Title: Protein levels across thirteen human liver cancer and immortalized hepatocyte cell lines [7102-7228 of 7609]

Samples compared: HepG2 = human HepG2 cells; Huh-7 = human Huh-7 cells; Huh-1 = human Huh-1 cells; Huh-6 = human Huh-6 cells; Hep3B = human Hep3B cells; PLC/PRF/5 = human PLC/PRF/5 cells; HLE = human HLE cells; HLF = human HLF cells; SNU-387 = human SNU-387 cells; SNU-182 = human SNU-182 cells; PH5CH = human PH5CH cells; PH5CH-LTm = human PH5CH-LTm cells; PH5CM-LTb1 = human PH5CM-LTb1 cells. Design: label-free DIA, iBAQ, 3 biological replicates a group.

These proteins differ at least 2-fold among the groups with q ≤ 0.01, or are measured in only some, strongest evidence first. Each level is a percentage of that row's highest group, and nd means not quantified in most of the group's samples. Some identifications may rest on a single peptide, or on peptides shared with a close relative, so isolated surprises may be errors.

Symbol,Protein id,Protein,HepG2,Huh-7,Huh-1,Huh-6,Hep3B,PLC/PRF/5,HLE,HLF,SNU-387,SNU-182,PH5CH,PH5CH-LTm,PH5CM-LTb1
UBTD2,Q8WUN7,Ubiquitin domain-containing protein 2,30,100,26,33,47,27,58,35,72,65,30,45,64
ELAC1,Q9H777,Zinc phosphodiesterase ELAC protein 1,68,68,31,100,71,55,65,50,47,92,62,nd,nd
DIP2A,Q14689,Disco-interacting protein 2 homolog A,66,50,44,53,81,52,65,54,57,100,86,47,55
CDAN1,Q8IWY9,Codanin-1,58,43,95,50,43,68,37,36,69,55,72,93,100
JAKMIP2,Q96AA8,Janus kinase and microtubule-interacting protein 2,42,38,40,67,100,nd,nd,nd,nd,nd,nd,nd,nd
ATG101,Q9BSB4,Autophagy-related protein 101,46,65,68,100,71,67,76,72,30,50,57,34,41
THOC2,Q8NI27,THO complex subunit 2,76,56,100,67,63,65,60,76,68,57,44,64,57
MRPL18,Q9H0U6,Large ribosomal subunit protein uL18m,100,50,69,62,54,49,68,53,60,52,53,47,47
AIMP2,Q13155,Aminoacyl tRNA synthase complex-interacting multifunctional protein 2,92,61,100,86,78,74,68,79,55,72,58,33,56
PSMB2,P49721,Proteasome subunit beta type-2,100,72,78,80,76,77,59,54,50,76,55,49,51
SRPX,P78539,Sushi repeat-containing protein SRPX,nd,nd,nd,100,nd,nd,nd,nd,37,nd,nd,nd,nd
GRB2,P62993,Growth factor receptor-bound protein 2,70,85,79,46,72,100,59,73,83,86,78,88,77
PSEN1,P49768,Presenilin-1,56,55,47,80,46,100,43,42,33,59,47,66,51
TCF7L2,Q9NQB0,Transcription factor 7-like 2,92,54,100,100,75,53,27,19,72,49,65,56,89
SYF2,O95926,Pre-mRNA-splicing factor SYF2,91,69,72,100,62,59,65,73,54,56,58,43,32
RBM17,Q96I25,Splicing factor 45,90,79,86,100,91,71,66,70,86,48,96,84,78
PAM16,Q9Y3D7,Mitochondrial import inner membrane translocase subunit TIM16,100,55,85,81,87,39,61,50,53,71,85,74,50
RAB6C,Q9H0N0,Ras-related protein Rab-6C,80,87,39,30,43,70,80,22,100,100,48,18,19
ZWILCH,Q9H900,Protein zwilch homolog,35,44,40,82,50,63,95,98,28,32,100,29,36
PRDM2,Q13029,PR domain zinc finger protein 2,21,nd,41,nd,nd,18,nd,nd,nd,nd,100,nd,nd
MAN2C1,Q9NTJ4,Alpha-mannosidase 2C1,63,61,64,42,33,69,42,48,60,67,58,100,89
SENP1,Q9P0U3,Sentrin-specific protease 1,32,32,49,54,48,38,72,51,38,32,100,83,61
ALG12,Q9BV10,"Dol-P-Man:Man(7)GlcNAc(2)-PP-Dol alpha-1,6-mannosyltransferase",74,74,55,67,39,71,56,43,34,100,34,nd,20
UBE4B,O95155,Ubiquitin conjugation factor E4 B,44,86,67,67,52,90,79,100,68,88,66,57,51
PGGT1B,P53609,Geranylgeranyl transferase type-1 subunit beta,70,78,65,45,100,92,60,44,56,73,45,57,68
PIBF1,Q8WXW3,Progesterone-induced-blocking factor 1,40,96,53,46,23,100,66,85,66,41,51,55,66
ILRUN,Q9H6K1,Protein ILRUN,65,39,96,49,80,70,100,94,65,89,71,43,37
BNIP1,Q12981,Vesicle transport protein SEC20,42,88,47,60,47,52,100,68,88,70,71,100,84
ANAPC10,Q9UM13,Anaphase-promoting complex subunit 10,61,53,45,76,55,93,88,100,61,84,100,69,84
VPS33A,Q96AX1,Vacuolar protein sorting-associated protein 33A,56,49,46,72,64,75,65,84,55,100,58,67,67
TXNL4A,P83876,Thioredoxin-like protein 4A,100,39,23,47,48,64,48,99,27,37,44,42,58
CCNT1,O60563,Cyclin-T1,44,41,63,43,53,42,60,53,55,74,89,99,100
AAMP,Q13685,Angio-associated migratory cell protein,85,74,64,61,78,54,44,71,50,49,97,100,99
CA5B,Q9Y2D0,"Carbonic anhydrase 5B, mitochondrial",nd,100,17,nd,29,67,nd,nd,nd,49,20,nd,nd
AMD1,P17707,S-adenosylmethionine decarboxylase proenzyme,47,52,78,33,51,16,88,78,47,27,100,71,64
ZNF143,P52747,Zinc finger protein 143,63,73,71,84,59,43,73,76,55,44,100,98,85
RAB35,Q15286,Ras-related protein Rab-35,55,35,100,59,49,63,44,59,89,43,53,60,49
ABRAXAS2,Q15018,BRISC complex subunit Abraxas 2,31,36,39,30,37,46,77,44,100,50,61,85,78
PDS5B,Q9NTI5,Sister chromatid cohesion protein PDS5 homolog B,48,55,43,100,48,28,32,31,46,50,73,71,67
FBRS,Q9HAH7,Probable fibrosin-1,58,23,30,24,46,43,52,63,28,100,81,21,80
SRSF2,Q01130,Serine/arginine-rich splicing factor 2,62,74,62,66,87,49,70,53,75,59,78,100,100
CIR1,Q86X95,Corepressor interacting with RBPJ 1,87,86,88,100,54,76,36,49,77,89,73,68,82
USP34,Q70CQ2,Ubiquitin carboxyl-terminal hydrolase 34,100,42,49,63,66,69,56,75,37,41,46,51,64
MAGI3,Q5TCQ9,"Membrane-associated guanylate kinase, WW and PDZ domain-containing protein 3",55,69,58,56,95,46,42,51,57,62,66,100,99
ANO10,Q9NW15,Anoctamin-10,49,70,68,83,25,100,70,91,94,57,48,29,45
NDUFA1,O15239,NADH dehydrogenase [ubiquinone] 1 alpha subcomplex subunit 1,100,nd,49,39,nd,47,nd,27,nd,13,nd,nd,nd
SPTB,P11277,"Spectrin beta chain, erythrocytic",nd,nd,nd,nd,nd,nd,nd,nd,nd,57,24,64,100
CNOT11,Q9UKZ1,CCR4-NOT transcription complex subunit 11,72,100,67,72,87,59,58,49,45,53,63,47,47
F8A1,P23610,40-kDa huntingtin-associated protein,56,100,33,52,73,74,78,72,38,53,82,67,58
RPL18A,Q02543,Large ribosomal subunit protein eL20,87,59,83,87,59,100,77,90,41,81,54,68,76
CNNM3,Q8NE01,Metal transporter CNNM3,100,63,56,65,91,73,35,54,97,54,77,58,93
LRP4,O75096,Low-density lipoprotein receptor-related protein 4,34,nd,100,25,nd,nd,nd,nd,nd,nd,nd,nd,nd
RPL38,P63173,Large ribosomal subunit protein eL38,100,80,85,93,68,97,68,80,46,95,71,63,52
SLC39A3,Q9BRY0,Zinc transporter ZIP3,35,nd,100,nd,nd,59,nd,39,nd,nd,nd,nd,nd
THOC5,Q13769,THO complex subunit 5,68,58,100,65,65,56,62,75,48,59,44,50,43
SAFB,Q15424,Scaffold attachment factor B1,82,100,81,74,87,66,61,59,57,49,59,61,68
ANAPC16,Q96DE5,Anaphase-promoting complex subunit 16,35,55,38,68,57,28,95,53,100,37,77,39,65
HERPUD2,Q9BSE4,Homocysteine-responsive endoplasmic reticulum-resident ubiquitin-like domain member 2 protein,nd,65,nd,19,100,20,nd,nd,32,24,46,nd,nd
DDX19A,Q9NUU7,ATP-dependent RNA helicase DDX19A,100,80,72,47,62,78,56,86,51,81,62,80,75
PPP1CC,P36873,Serine/threonine-protein phosphatase PP1-gamma catalytic subunit,69,59,80,75,61,89,83,100,35,83,64,54,62
SPEN,Q96T58,Msx2-interacting protein,56,82,66,96,53,60,63,69,100,45,79,91,91
OAS2,P29728,2'-5'-oligoadenylate synthase 2,nd,nd,nd,nd,nd,nd,nd,nd,100,nd,nd,22,nd
C1D,Q13901,Nuclear nucleic acid-binding protein C1D,76,76,73,64,100,48,72,73,47,60,72,59,70
CEP44,Q9C0F1,Centrosomal protein of 44 kDa,51,49,54,53,34,57,82,100,44,29,42,25,40
RPLP1,P05386,Large ribosomal subunit protein P1,23,55,29,25,64,24,75,27,41,39,82,72,100
PIAS1,O75925,E3 SUMO-protein ligase PIAS1,54,37,89,61,59,100,44,47,40,35,37,28,25
FOXL2,P58012,Forkhead box protein L2,nd,nd,nd,nd,nd,nd,nd,nd,nd,100,32,40,nd
TIMM22,Q9Y584,Mitochondrial import inner membrane translocase subunit Tim22,56,47,49,52,70,60,46,34,42,43,62,84,100
CIAPIN1,Q6FI81,Anamorsin,41,33,46,40,32,41,100,44,38,54,41,62,64
SMIM28,A0A1B0GU29,Small integral membrane protein 28,74,22,100,97,nd,nd,99,nd,nd,nd,nd,nd,nd
ENKD1,Q9H0I2,Enkurin domain-containing protein 1,45,nd,nd,nd,20,nd,76,93,47,nd,71,nd,100
KLHL4,Q9C0H6,Kelch-like protein 4,nd,nd,nd,nd,nd,nd,100,36,74,nd,nd,nd,nd
SLC15A4,Q8N697,Solute carrier family 15 member 4,53,22,nd,77,53,65,100,95,56,50,52,nd,45
CHMP1A,Q9HD42,Charged multivesicular body protein 1a,63,82,74,52,51,45,55,74,54,53,74,100,96
PRELID1,Q9Y255,"PRELI domain-containing protein 1, mitochondrial",75,72,94,91,67,100,85,69,22,71,40,77,98
FKBPL,Q9UIM3,FK506-binding protein-like,33,37,53,66,82,60,100,61,24,54,23,35,25
SECISBP2,Q96T21,Selenocysteine insertion sequence-binding protein 2,41,57,40,100,45,36,33,43,62,43,36,27,37
RNF10,Q8N5U6,E3 ubiquitin-protein ligase RNF10,nd,45,100,36,45,30,56,62,24,46,59,25,22
ZNF124,Q15973,Zinc finger protein 124,nd,93,17,nd,60,nd,nd,nd,nd,nd,29,24,100
EEF1A2,Q05639,Elongation factor 1-alpha 2,52,53,84,58,53,94,82,51,39,100,55,49,38
SHKBP1,Q8TBC3,SH3KBP1-binding protein 1,43,59,61,45,51,100,84,87,59,55,34,49,39
FCRLB,Q6BAA4,Fc receptor-like B,nd,nd,nd,17,nd,nd,nd,nd,100,nd,32,19,39
MRPL41,Q8IXM3,Large ribosomal subunit protein mL41,93,66,100,75,65,49,66,57,65,58,65,71,67
TRADD,Q15628,Tumor necrosis factor receptor type 1-associated DEATH domain protein,70,31,57,30,53,66,49,77,100,63,54,25,35
AP4M1,O00189,AP-4 complex subunit mu-1,48,36,88,67,86,100,88,83,84,82,78,75,63
KDM3B,Q7LBC6,Lysine-specific demethylase 3B,53,68,64,65,74,43,100,78,49,58,66,68,73
WIPF3,A6NGB9,WAS/WASL-interacting protein family member 3,nd,46,nd,100,nd,35,nd,nd,nd,21,nd,nd,nd
SLC26A6,Q9BXS9,Solute carrier family 26 member 6,93,62,100,22,21,40,nd,nd,nd,67,nd,19,nd
WTAP,Q15007,Pre-mRNA-splicing regulator WTAP,50,79,71,51,70,49,59,53,74,54,75,100,89
MCUR1,Q96AQ8,Mitochondrial calcium uniporter regulator 1,91,42,29,100,35,99,65,52,69,67,71,28,56
CHST3,Q7LGC8,Carbohydrate sulfotransferase 3,54,72,nd,100,45,21,43,25,nd,32,72,nd,nd
ACSM2B,Q68CK6,"Acyl-coenzyme A synthetase ACSM2B, mitochondrial",100,30,73,34,26,27,29,34,24,26,27,31,28
MMTAG2,Q9BU76,Multiple myeloma tumor-associated protein 2,59,51,65,58,100,62,40,70,28,62,74,47,65
LGALS7,P47929,Galectin-7,48,nd,36,100,nd,nd,nd,nd,nd,nd,nd,nd,nd
ZNF207,O43670,BUB3-interacting and GLEBS motif-containing protein ZNF207,64,52,65,66,69,66,56,69,56,44,72,86,100
VTI1A,Q96AJ9,Vesicle transport through interaction with t-SNAREs homolog 1A,87,68,48,46,31,59,32,55,100,60,83,66,52
ZFP36L1,Q07352,mRNA decay activator protein ZFP36L1,44,38,54,75,56,37,48,45,100,76,52,45,44
BICRA,Q9NZM4,BRD4-interacting chromatin-remodeling complex-associated protein,23,33,47,37,100,nd,nd,nd,19,50,57,nd,35
FBXO7,Q9Y3I1,F-box only protein 7,82,55,93,84,60,41,78,100,59,51,63,46,42
TRIP4,Q15650,Activating signal cointegrator 1,84,90,72,100,76,69,61,67,61,50,47,35,39
CCDC25,Q86WR0,Coiled-coil domain-containing protein 25,60,92,58,91,59,100,96,75,23,50,55,36,39
KCMF1,Q9P0J7,E3 ubiquitin-protein ligase KCMF1,48,48,40,52,34,56,85,100,58,48,51,45,62
TRAPPC12,Q8WVT3,Trafficking protein particle complex subunit 12,61,53,93,59,47,58,97,100,83,82,52,45,45
POLI,Q9UNA4,DNA polymerase iota,nd,nd,nd,100,nd,nd,19,46,52,nd,nd,nd,nd
GTF2H1,P32780,General transcription factor IIH subunit 1,63,42,67,80,100,64,53,77,37,72,54,64,47
TPD52L2,O43399,Tumor protein D54,99,49,92,72,58,60,51,40,81,100,85,71,70
WDR20,Q8TBZ3,WD repeat-containing protein 20,79,24,27,46,48,90,51,58,41,67,48,100,83
LIN9,Q5TKA1,Protein lin-9 homolog,26,72,82,46,61,39,99,100,57,70,64,53,52
SPNS1,Q9H2V7,Protein spinster homolog 1,65,49,46,100,44,62,69,65,57,47,62,86,92
DNAJB14,Q8TBM8,DnaJ homolog subfamily B member 14,70,82,57,50,47,100,73,76,63,81,80,87,96
ITSN1,Q15811,Intersectin-1,49,71,56,96,55,100,48,91,84,53,57,41,48
TIAM2,Q8IVF5,Rho guanine nucleotide exchange factor TIAM2,nd,nd,nd,nd,31,nd,nd,nd,nd,100,nd,nd,nd
CC2D1B,Q5T0F9,Coiled-coil and C2 domain-containing protein 1B,22,32,72,57,46,44,70,58,100,45,34,62,64
PET117,Q6UWS5,"Protein PET117 homolog, mitochondrial",100,49,27,98,40,28,38,34,nd,85,40,nd,nd
MRE11,P49959,Double-strand break repair protein MRE11,72,49,90,81,51,88,97,63,68,100,52,65,71
MAP3K9,P80192,Mitogen-activated protein kinase kinase kinase 9,nd,58,nd,nd,nd,nd,100,nd,61,65,22,nd,nd
SLFN14,P0C7P3,Protein SLFN14,49,66,64,50,71,100,44,43,27,20,32,41,31
ITIH5,Q86UX2,Inter-alpha-trypsin inhibitor heavy chain H5,100,nd,nd,nd,nd,23,nd,nd,nd,nd,nd,nd,nd
SCYL3,Q8IZE3,Protein-associating with the carboxyl-terminal domain of ezrin,26,48,37,30,100,46,22,19,18,24,22,21,32
RNF187,Q5TA31,E3 ubiquitin-protein ligase RNF187,nd,25,36,29,44,37,85,93,63,nd,88,87,100
GREB1L,Q9C091,GREB1-like protein,nd,100,nd,80,nd,nd,nd,nd,nd,25,nd,nd,nd
PRR12,Q9ULL5,Proline-rich protein 12,60,83,69,39,100,70,73,85,39,93,73,57,32
TRRAP,Q9Y4A5,Transformation/transcription domain-associated protein,81,100,100,75,67,76,60,74,42,61,67,49,51
MAN1A2,O60476,"Mannosyl-oligosaccharide 1,2-alpha-mannosidase IB",79,50,44,87,37,98,38,62,60,100,31,26,33
TUBGCP5,Q96RT8,Gamma-tubulin complex component 5,39,25,23,34,48,31,28,34,44,42,56,100,87
C2orf76,Q3KRA6,UPF0538 protein C2orf76,nd,59,nd,23,24,93,43,77,34,100,26,nd,43
CNPY2,Q9Y2B0,Protein canopy homolog 2,42,65,100,55,54,52,64,29,64,38,36,44,45